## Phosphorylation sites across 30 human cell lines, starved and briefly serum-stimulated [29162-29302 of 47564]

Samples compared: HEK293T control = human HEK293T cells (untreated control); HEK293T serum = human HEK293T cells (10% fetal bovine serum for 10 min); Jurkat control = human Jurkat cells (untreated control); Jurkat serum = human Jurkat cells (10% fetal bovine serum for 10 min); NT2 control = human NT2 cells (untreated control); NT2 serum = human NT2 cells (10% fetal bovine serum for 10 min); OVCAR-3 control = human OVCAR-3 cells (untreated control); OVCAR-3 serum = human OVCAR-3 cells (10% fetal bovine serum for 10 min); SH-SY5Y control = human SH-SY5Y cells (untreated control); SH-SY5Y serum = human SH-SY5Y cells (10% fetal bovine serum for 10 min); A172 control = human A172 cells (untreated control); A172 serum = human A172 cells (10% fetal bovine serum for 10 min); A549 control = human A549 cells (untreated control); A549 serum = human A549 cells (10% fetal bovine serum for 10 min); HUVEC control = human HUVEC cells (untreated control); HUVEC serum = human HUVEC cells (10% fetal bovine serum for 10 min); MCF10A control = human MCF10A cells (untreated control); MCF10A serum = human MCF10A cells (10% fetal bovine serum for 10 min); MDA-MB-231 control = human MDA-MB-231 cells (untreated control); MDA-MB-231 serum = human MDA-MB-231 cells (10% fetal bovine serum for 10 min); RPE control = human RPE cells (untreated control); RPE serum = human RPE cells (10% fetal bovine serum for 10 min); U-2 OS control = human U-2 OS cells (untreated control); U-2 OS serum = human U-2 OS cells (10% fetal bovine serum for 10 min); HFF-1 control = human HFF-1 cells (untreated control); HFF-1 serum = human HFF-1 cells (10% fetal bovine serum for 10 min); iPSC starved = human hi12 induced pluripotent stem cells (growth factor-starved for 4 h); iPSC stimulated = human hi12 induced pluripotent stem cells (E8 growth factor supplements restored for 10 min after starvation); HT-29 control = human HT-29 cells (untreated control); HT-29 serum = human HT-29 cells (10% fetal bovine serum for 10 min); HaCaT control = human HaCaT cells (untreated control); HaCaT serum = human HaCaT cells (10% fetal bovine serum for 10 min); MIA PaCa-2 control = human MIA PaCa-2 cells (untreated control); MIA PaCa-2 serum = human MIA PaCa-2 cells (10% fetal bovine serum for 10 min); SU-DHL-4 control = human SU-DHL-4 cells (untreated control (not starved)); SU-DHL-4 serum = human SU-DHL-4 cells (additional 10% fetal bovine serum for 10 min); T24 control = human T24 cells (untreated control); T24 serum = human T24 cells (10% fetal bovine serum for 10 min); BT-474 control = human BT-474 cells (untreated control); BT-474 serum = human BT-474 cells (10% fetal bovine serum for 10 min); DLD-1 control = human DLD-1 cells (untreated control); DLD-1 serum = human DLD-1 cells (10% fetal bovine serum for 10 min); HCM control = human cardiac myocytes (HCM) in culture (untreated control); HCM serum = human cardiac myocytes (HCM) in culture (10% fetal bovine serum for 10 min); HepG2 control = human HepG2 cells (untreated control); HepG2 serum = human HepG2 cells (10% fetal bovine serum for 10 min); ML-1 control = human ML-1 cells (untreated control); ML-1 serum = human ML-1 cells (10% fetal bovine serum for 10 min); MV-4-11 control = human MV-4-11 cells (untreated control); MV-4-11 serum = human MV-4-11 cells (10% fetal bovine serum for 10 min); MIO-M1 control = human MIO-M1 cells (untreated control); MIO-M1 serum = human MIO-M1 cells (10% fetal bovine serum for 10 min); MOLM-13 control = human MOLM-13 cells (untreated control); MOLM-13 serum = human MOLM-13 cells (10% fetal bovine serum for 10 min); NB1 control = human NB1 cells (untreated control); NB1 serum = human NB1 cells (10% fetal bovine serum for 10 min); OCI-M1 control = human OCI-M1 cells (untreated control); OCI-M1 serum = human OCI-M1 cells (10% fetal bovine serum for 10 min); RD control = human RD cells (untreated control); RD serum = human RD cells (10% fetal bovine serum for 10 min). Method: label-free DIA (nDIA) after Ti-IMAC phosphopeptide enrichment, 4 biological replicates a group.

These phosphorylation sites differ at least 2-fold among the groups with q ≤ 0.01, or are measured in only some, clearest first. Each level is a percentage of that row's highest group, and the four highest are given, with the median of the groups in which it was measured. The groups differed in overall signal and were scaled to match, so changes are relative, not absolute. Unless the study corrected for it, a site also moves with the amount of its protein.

- PLEKHN1 S342 [Q494U1] — ML-1 serum (100), ML-1 control (80), T24 control (30), T24 serum (<1)
- BTN3A2 S286 [P78410] — OCI-M1 control (100), OCI-M1 serum (83), Jurkat control (36), Jurkat serum (35), median of 14 (17)
- TMA16 S97 [Q96EY4] — SU-DHL-4 control (100), SU-DHL-4 serum (85), OCI-M1 control (28), MV-4-11 serum (26), median of 12 (18)
- EIF4E2 Y78 [O60573] — HFF-1 serum (100), OVCAR-3 serum (40), HFF-1 control (25), T24 control (24), median of 18 (6)
- LYST S2612 [Q99698] — HCM control (100), HCM serum (88), MV-4-11 serum (9), MV-4-11 control (<1)
- FNBP1 S303 [Q96RU3] — MV-4-11 control (100), MV-4-11 serum (100), Jurkat serum (79), T24 control (30), median of 8 (27)
- MIIP S303 [Q5JXC2] — MIO-M1 serum (100), OCI-M1 serum (95), OVCAR-3 control (88), OCI-M1 control (87), median of 60 (53)
- TNK1 T458 [Q13470] — DLD-1 control (100), BT-474 control (79), OVCAR-3 control (66), OVCAR-3 serum (63), median of 8 (52)
- SIPA1 S908 [Q96FS4] — HUVEC serum (100), HFF-1 serum (82), HUVEC control (53), ML-1 serum (39), median of 22 (13)
- RACK1 T6 [P63244] — MOLM-13 serum (100), HFF-1 control (95), MOLM-13 control (91), HCM control (85), median of 50 (30)
- CDC42BPA S1679 [Q5VT25] — HUVEC serum (100), HUVEC control (82), DLD-1 serum (23), DLD-1 control (17), median of 12 (10)
- CHD8 T209 [Q9HCK8] — BT-474 control (100), BT-474 serum (94), OCI-M1 serum (85), OCI-M1 control (84), median of 18 (24)
- ADCY9 S1259 [O60503] — HEK293T control (100), RD serum (85), MV-4-11 serum (59), A549 control (57), median of 16 (10)
- FILIP1 S903 [Q7Z7B0] — RD control (100), RD serum (99), NB1 serum (11), NB1 control (11), median of 10 (3)
- IKZF3 S378 [Q9UKT9] — SU-DHL-4 serum (100), SU-DHL-4 control (61), BT-474 serum (53), BT-474 control (50), median of 10 (25)
- CASP7 S30 [P55210] — OVCAR-3 control (100), OVCAR-3 serum (82), HEK293T serum (23), HEK293T control (1)
- RCOR3 S234 [Q9P2K3] — OCI-M1 control (100), BT-474 control (99), Jurkat serum (87), MV-4-11 serum (72), median of 26 (25)
- PSD4 S1020 [Q8NDX1] — Jurkat serum (100), Jurkat control (81), OCI-M1 serum (35), OCI-M1 control (33), median of 12 (16)
- GRK6 T485 [P43250] — RD serum (100), RD control (89), A172 serum (32), A172 control (26), median of 26 (6)
- HDLBP S551 [Q00341] — MOLM-13 serum (100), MOLM-13 control (85), ML-1 serum (40), OCI-M1 serum (29), median of 10 (24)
- IRX5 S319 [P78411] — BT-474 control (100), BT-474 serum (98), MCF10A control (29), MCF10A serum (16), median of 6 (16)
- ANK2 S1500 [Q01484] — NB1 control (100), NB1 serum (90), SH-SY5Y serum (1), SH-SY5Y control (<1)
- TOPORS S25 [Q9NS56] — MIA PaCa-2 control (100), MIA PaCa-2 serum (48), NT2 serum (25), OVCAR-3 control (14), median of 6 (14)
- CDK9 T29 [P50750] — MOLM-13 serum (100), MOLM-13 control (83), OCI-M1 control (38), OCI-M1 serum (37), median of 8 (11)
- PHF3 S1642 [Q92576] — HEK293T control (100), HepG2 control (99), iPSC starved (93), HepG2 serum (93), median of 60 (54)
- EIF2S1 T279 [P05198] — Jurkat control (100), Jurkat serum (97), MIA PaCa-2 control (77), MIA PaCa-2 serum (74), median of 32 (13)
- CD2AP Y361 [Q9Y5K6] — MV-4-11 control (100), MV-4-11 serum (88), HepG2 serum (36), MOLM-13 control (20), median of 6 (20)
- HMGXB4 S102 [Q9UGU5] — SU-DHL-4 control (100), MV-4-11 serum (81), HEK293T control (79), MV-4-11 control (76), median of 60 (45)
- AKAP12 T200 [Q02952] — HCM control (100), HCM serum (47), ML-1 serum (11), NB1 serum (9), median of 8 (4)
- KIF26B S1018 [Q2KJY2] — NB1 control (100), SH-SY5Y control (69), SH-SY5Y serum (56), ML-1 control (22), median of 6 (22)
- LIMK1 S497 [P53667] — SU-DHL-4 control (100), ML-1 control (89), A172 control (83), A172 serum (66), median of 8 (54)
- BEND3 S516 [Q5T5X7] — Jurkat serum (100), Jurkat control (96), iPSC stimulated (96), NT2 serum (67), median of 10 (37)
- COG2 S470 [Q14746] — BT-474 serum (100), BT-474 control (88), MDA-MB-231 serum (73), MDA-MB-231 control (72), median of 12 (37)
- MPDZ T358 [O75970] — RPE control (100), OVCAR-3 control (70), iPSC starved (50), iPSC stimulated (44), median of 10 (25)
- GIGYF2 S26 [Q6Y7W6] — HCM control (100), A549 serum (84), MIA PaCa-2 serum (82), HCM serum (80), median of 60 (48)
- MAST3 S1084 [O60307] — HCM control (100), HCM serum (81), HepG2 control (81), HEK293T control (45), median of 16 (20)
- COX11 S24 [Q9Y6N1] — BT-474 serum (100), BT-474 control (95), HepG2 control (81), HUVEC control (23), median of 10 (18)
- CDKL5 S232 [O76039] — A549 control (100), OVCAR-3 serum (78), U-2 OS serum (72), A549 serum (67), median of 8 (51)
- SASH3 S42 [O75995] — Jurkat control (100), SU-DHL-4 serum (89), SU-DHL-4 control (57), Jurkat serum (2)
- EIF3M S152 [Q7L2H7] — OCI-M1 control (100), OCI-M1 serum (91), HUVEC serum (76), Jurkat serum (72), median of 32 (36)
- OSBPL7 T42 [Q9BZF2] — HaCaT serum (100), MIO-M1 serum (51), HCM serum (50), HFF-1 serum (42), median of 12 (6)
- ZNF639 S88 [Q9UID6] — HEK293T control (100), HepG2 control (98), HEK293T serum (98), HT-29 control (87), median of 60 (54)
- POLE3 T63 [Q9NRF9] — SU-DHL-4 control (100), DLD-1 control (76), U-2 OS serum (53), iPSC stimulated (52), median of 46 (13)
- SIVA1 S5 [O15304] — Jurkat serum (100), T24 control (87), Jurkat control (78), HEK293T serum (73), median of 12 (42)
- PPIP5K2 S916 [O43314] — SU-DHL-4 control (100), SU-DHL-4 serum (77), MIO-M1 control (29), SH-SY5Y control (19), median of 20 (9)
- DNTTIP2 S483 [Q5QJE6] — A549 serum (100), MIA PaCa-2 control (47), MIA PaCa-2 serum (40), MDA-MB-231 control (29), median of 10 (8)
- PTGES2 S46 [Q9H7Z7] — HUVEC control (100), MIO-M1 control (71), BT-474 control (59), BT-474 serum (57), median of 20 (19)
- TMEM200A Y258 [Q86VY9] — iPSC stimulated (100), A172 serum (57), A172 control (46), NT2 serum (43), median of 18 (23)
- IL17RC T772 [Q8NAC3] — BT-474 control (100), BT-474 serum (98), MIO-M1 control (93), HCM control (78), median of 24 (29)
- PLEKHG6 S622 [Q3KR16] — BT-474 control (100), BT-474 serum (76), DLD-1 control (55), DLD-1 serum (44), median of 14 (33)
- PLEKHA5 S1090 [Q9HAU0] — T24 serum (100), Jurkat control (77), Jurkat serum (65), MCF10A control (61), median of 10 (51)
- HOMER1 S306 [Q86YM7] — Jurkat serum (100), Jurkat control (61), OCI-M1 control (32), OCI-M1 serum (31), median of 6 (31)
- RPL18 S140 [Q07020] — MOLM-13 control (100), MOLM-13 serum (91), OCI-M1 control (32), OCI-M1 serum (17), median of 16 (8)
- CASS4 S165 [Q9NQ75] — RD serum (100), RD control (79), RPE control (18), HFF-1 control (14), median of 10 (7)
- PTK6 Y114 [Q13882] — BT-474 control (100), BT-474 serum (93), HaCaT control (81), HaCaT serum (78), median of 10 (52)
- LMNB1 S200 [P20700] — RD control (100), RD serum (43), U-2 OS control (18), MV-4-11 control (14), median of 14 (5)
- PRR11 T346 [Q96HE9] — BT-474 control (100), BT-474 serum (97), OVCAR-3 serum (42), OVCAR-3 control (35), median of 12 (11)
- ACIN1 S1232 [Q9UKV3] — RD control (100), ML-1 control (81), RD serum (61), ML-1 serum (53), median of 14 (15)
- AHSA1 S258 [O95433] — A549 control (100), U-2 OS serum (83), Jurkat serum (79), A549 serum (74), median of 12 (51)
- NCOR2 S2420 [Q9Y618] — BT-474 control (100), BT-474 serum (78), RPE control (70), HT-29 control (59), median of 36 (28)
- VIL1 S219 [P09327] — HepG2 serum (100), HepG2 control (95), HT-29 serum (<1), HT-29 control (<1)
- DLC1 S733 [Q96QB1] — HCM control (100), RPE serum (82), RPE control (66), HUVEC serum (46), median of 10 (12)
- ZNF587 T347 [Q96SQ5] — RD control (100), RD serum (67), BT-474 serum (5), BT-474 control (<1)
- COX20 T27 [Q5RI15] — OCI-M1 serum (100), OCI-M1 control (83), DLD-1 control (49), HepG2 serum (49), median of 20 (21)
- ITGB3BP S71 [Q13352] — OCI-M1 control (100), MV-4-11 control (100), OCI-M1 serum (92), MV-4-11 serum (85), median of 28 (38)
- EIF4ENIF1 S681 [Q9NRA8] — HFF-1 control (100), NB1 control (98), A549 control (97), RPE control (95), median of 60 (49)
- PABPN1 S235 [Q86U42] — MV-4-11 serum (100), MV-4-11 control (89), MOLM-13 serum (52), MOLM-13 control (47), median of 10 (32)
- ANK2 S2661 [Q01484] — NB1 control (100), NB1 serum (74), OVCAR-3 serum (10), OVCAR-3 control (<1)
- RBM25 S675 [P49756] — HEK293T control (100), HEK293T serum (95), NT2 control (59), MOLM-13 serum (56), median of 16 (44)
- ZBTB40 S160 [Q9NUA8] — Jurkat serum (100), Jurkat control (69), MOLM-13 control (57), MOLM-13 serum (52), median of 32 (20)
- KIAA1549L T1275 [Q6ZVL6] — T24 serum (100), T24 control (64), OVCAR-3 control (6), OVCAR-3 serum (<1)
- RPL36 S91 [Q9Y3U8] — MV-4-11 serum (100), MV-4-11 control (64), Jurkat serum (36), Jurkat control (34), median of 16 (6)
- SETD2 S1165 [Q9BYW2] — OCI-M1 control (100), OCI-M1 serum (83), RD control (42), Jurkat control (41), median of 30 (17)
- UBR4 S4744 [Q5T4S7] — OCI-M1 serum (100), OCI-M1 control (64), MOLM-13 serum (34), MV-4-11 control (21), median of 8 (11)
- DSG2 Y1061 [Q14126] — MCF10A serum (100), MCF10A control (73), BT-474 control (51), BT-474 serum (42), median of 16 (11)
- KIAA1549L S1333 [Q6ZVL6] — RPE serum (100), T24 serum (65), RPE control (50), OVCAR-3 serum (19), median of 18 (4)
- ATG13 Y220 [O75143] — U-2 OS control (100), MIO-M1 control (96), MOLM-13 control (89), HCM control (70), median of 34 (36)
- LPP S28 [Q93052] — HCM control (100), HFF-1 control (39), HCM serum (29), MIO-M1 serum (17), median of 12 (11)
- CABIN1 S20 [Q9Y6J0] — MV-4-11 control (100), MV-4-11 serum (83), Jurkat serum (68), Jurkat control (66), median of 30 (27)
- CAMSAP2 S901 [Q08AD1] — NB1 control (100), NB1 serum (98), MIO-M1 serum (24), MDA-MB-231 control (22), median of 10 (20)
- ARHGEF6 Y188 [Q15052] — HFF-1 serum (100), MV-4-11 serum (90), HCM serum (77), MV-4-11 control (72), median of 18 (34)
- TNRC6B S1220 [Q9UPQ9] — OVCAR-3 serum (100), T24 control (92), U-2 OS serum (47), OVCAR-3 control (46), median of 26 (19)
- FKBP3 S100 [Q00688] — HaCaT control (100), HaCaT serum (75), MIA PaCa-2 control (49), OVCAR-3 control (26), median of 10 (19)
- ANKS3 S320 [Q6ZW76] — T24 serum (100), T24 control (92), OVCAR-3 serum (17), OVCAR-3 control (15), median of 6 (15)
- WDR90 S241 [Q96KV7] — MV-4-11 serum (100), MV-4-11 control (98), SU-DHL-4 control (46), OVCAR-3 control (44), median of 22 (13)
- HNRNPH2 S4 [P55795] — HCM serum (100), MIO-M1 serum (66), HCM control (59), ML-1 control (42), median of 12 (25)
- MAP3K9 S552 [P80192] — MCF10A control (100), U-2 OS control (95), OVCAR-3 control (94), U-2 OS serum (89), median of 16 (51)
- NKTR S575 [P30414] — HEK293T control (100), SH-SY5Y control (80), SH-SY5Y serum (79), NT2 control (52), median of 24 (34)
- SF3B1 T278 [O75533] — MIA PaCa-2 control (100), HT-29 control (96), MIA PaCa-2 serum (93), HaCaT control (93), median of 60 (52)
- ZNF687 T900 [Q8N1G0] — HepG2 serum (100), HepG2 control (46), HaCaT serum (4), OCI-M1 serum (3), median of 10 (1)
- DBNL S178 [Q9UJU6] — MIO-M1 serum (100), MIO-M1 control (48), HCM control (12), ML-1 serum (11), median of 10 (6)
- CHAMP1 S355 [Q96JM3] — iPSC stimulated (100), iPSC starved (97), NB1 serum (97), NT2 control (90), median of 60 (50)
- KMT2D S4359 [O14686] — MV-4-11 serum (100), SU-DHL-4 control (97), HT-29 control (95), HT-29 serum (95), median of 60 (57)
- HAVCR1 S331 [Q96D42] — A549 control (100), A549 serum (88), HepG2 serum (2), HepG2 control (1)
- CDC42EP3 T90 [Q9UKI2] — T24 serum (100), T24 control (<1)
- PARD3B Y1056 [Q8TEW8] — RPE serum (100), RPE control (84), HFF-1 serum (46), HFF-1 control (38), median of 14 (27)
- BCAS3 S574 [Q9H6U6] — HCM control (100), HT-29 control (26), HCM serum (23), HT-29 serum (10), median of 8 (4)
- LARP1B S906 [Q659C4] — OVCAR-3 control (100), MIA PaCa-2 serum (53), OVCAR-3 serum (49), MIA PaCa-2 control (26), median of 16 (7)
- PCDH7 T924 [O60245] — RD serum (100), RD control (38), HaCaT control (14), HaCaT serum (9), median of 12 (5)
- NUAK1 S413 [O60285] — A172 serum (100), A172 control (96), NT2 control (47), NT2 serum (1)
- C1orf43 Y223 [Q9BWL3] — ML-1 control (100), ML-1 serum (64), HCM control (62), HFF-1 serum (61), median of 38 (21)
- ZFYVE19 T243 [Q96K21] — T24 control (100), HT-29 serum (61), T24 serum (51), BT-474 serum (51), median of 18 (29)
- BLTP1 S3706 [Q2LD37] — U-2 OS serum (100), T24 serum (71), NB1 control (59), ML-1 control (21), median of 26 (10)
- DSP S957 [P15924] — HaCaT serum (100), OVCAR-3 control (63), OVCAR-3 serum (61), MCF10A control (56), median of 12 (46)
- CCNE2 S383 [O96020] — MOLM-13 serum (100), T24 control (62), MOLM-13 control (51), Jurkat serum (41), median of 32 (12)
- PACSIN3 S303 [Q9UKS6] — U-2 OS serum (100), MCF10A serum (54), U-2 OS control (46), BT-474 control (46), median of 18 (21)
- NUP88 S698 [Q99567] — MOLM-13 control (100), OCI-M1 serum (46), MOLM-13 serum (45), OCI-M1 control (40), median of 14 (20)
- PKP4 T432 [Q99569] — HepG2 control (100), HepG2 serum (99), NB1 serum (50), iPSC stimulated (40), median of 22 (21)
- BPNT2 S108 [Q9NX62] — HCM serum (100), HCM control (93), HFF-1 control (64), HFF-1 serum (45), median of 14 (9)
- CRYBG1 S1248 [Q9Y4K1] — MCF10A serum (100), HaCaT serum (17), HaCaT control (<1), MCF10A control (<1)
- NFATC2 S367 [Q13469] — ML-1 control (100), ML-1 serum (66), NT2 serum (32), NT2 control (31), median of 20 (6)
- DDRGK1 S308 [Q96HY6] — HaCaT control (100), MIO-M1 control (99), HaCaT serum (97), A172 control (80), median of 48 (39)
- KANSL3 S710 [Q9P2N6] — SU-DHL-4 control (100), SU-DHL-4 serum (82), SH-SY5Y serum (40), OCI-M1 serum (27), median of 12 (17)
- GTSE1 S322 [Q9NYZ3] — Jurkat serum (100), Jurkat control (74), T24 control (34), NB1 control (30), median of 32 (18)
- PLEKHA4 S201 [Q9H4M7] — HCM serum (100), ML-1 serum (30), ML-1 control (9), HFF-1 serum (6), median of 12 (4)
- MAP4K2 S8 [Q12851] — HT-29 control (100), BT-474 control (91), HCM control (73), HT-29 serum (56), median of 26 (9)
- ANAPC1 S916 [Q9H1A4] — DLD-1 serum (100), OCI-M1 serum (87), NT2 control (87), DLD-1 control (81), median of 54 (48)
- HDGFL2 S608 [Q7Z4V5] — HUVEC serum (100), SU-DHL-4 serum (76), SU-DHL-4 control (73), MIA PaCa-2 serum (70), median of 44 (24)
- SVIL S319 [O95425] — HCM control (100), HCM serum (52), RPE control (36), RPE serum (7), median of 6 (7)
- RPL17 Y139 [P18621] — HT-29 control (100), SU-DHL-4 serum (80), SU-DHL-4 control (79), HT-29 serum (78), median of 44 (38)
- SPP1 S234 [P10451] — A549 serum (100), A549 control (76), NT2 serum (29), NT2 control (<1)
- PAAT S302 [Q9H8K7] — Jurkat serum (100), Jurkat control (66), T24 control (16), HEK293T serum (9), median of 6 (9)
- EEF1A1 T22 [P68104] — HCM control (100), MOLM-13 control (93), Jurkat control (82), Jurkat serum (80), median of 18 (28)
- RPS6KA3 S215 [P51812] — MCF10A serum (100), MCF10A control (96), MV-4-11 serum (65), MV-4-11 control (62), median of 22 (11)
- KIAA1217 S405 [Q5T5P2] — MCF10A serum (100), HaCaT serum (61), MCF10A control (58), HaCaT control (36), median of 8 (26)
- ATP11C S234 [Q8NB49] — HCM control (100), HCM serum (82), HEK293T control (19), ML-1 control (18), median of 12 (9)
- PPP2R5A S42 [Q15172] — HaCaT control (100), MIA PaCa-2 serum (97), HaCaT serum (62), MIA PaCa-2 control (31), median of 10 (15)
- PDE4D S325 [Q08499] — A549 control (100), ML-1 control (56), A172 serum (49), A549 serum (49), median of 14 (8)
- PABPC1 S434 [P11940] — OVCAR-3 control (100), OVCAR-3 serum (48), iPSC stimulated (21), MOLM-13 control (17), median of 32 (5)
- ZFHX3 S1347 [Q15911] — BT-474 control (100), SH-SY5Y control (74), NB1 control (51), HepG2 control (46), median of 18 (18)
- RNF138 S124 [Q8WVD3] — MV-4-11 serum (100), NT2 serum (61), HEK293T serum (31), HEK293T control (20), median of 8 (19)
- WNK2 S1686 [Q9Y3S1] — NT2 control (100), iPSC starved (32), NB1 control (23), HEK293T control (21), median of 12 (17)
- ARID1A S367 [O14497] — MV-4-11 control (100), MV-4-11 serum (98), Jurkat serum (29), Jurkat control (28), median of 6 (28)
- FOXC1 S12 [Q12948] — HEK293T serum (100), HEK293T control (99), A549 serum (27), HaCaT serum (23), median of 12 (19)
- PAFAH1B2 S2 [P68402] — RD serum (100), RD control (85), MDA-MB-231 serum (75), U-2 OS serum (71), median of 60 (44)
- CHAF1A S310 [Q13111] — MV-4-11 serum (100), MOLM-13 serum (72), Jurkat control (54), SU-DHL-4 control (42), median of 40 (9)
- NDFIP1 T87 [Q9BT67] — MIO-M1 serum (100), MIO-M1 control (83), NT2 serum (56), NT2 control (49), median of 16 (31)
- NAV1 S954 [Q8NEY1] — NT2 control (100), HCM control (91), HCM serum (73), NT2 serum (23), median of 6 (23)
- TBC1D16 T758 [Q8TBP0] — HCM serum (100), SH-SY5Y serum (96), SH-SY5Y control (72), NT2 serum (45), median of 18 (18)
- CBR3 Y194 [O75828] — RPE serum (100), T24 control (93), RPE control (75), HFF-1 control (71), median of 8 (51)
- RAPH1 S542 [Q70E73] — iPSC starved (100), iPSC stimulated (100), NT2 serum (66), RD serum (64), median of 12 (49)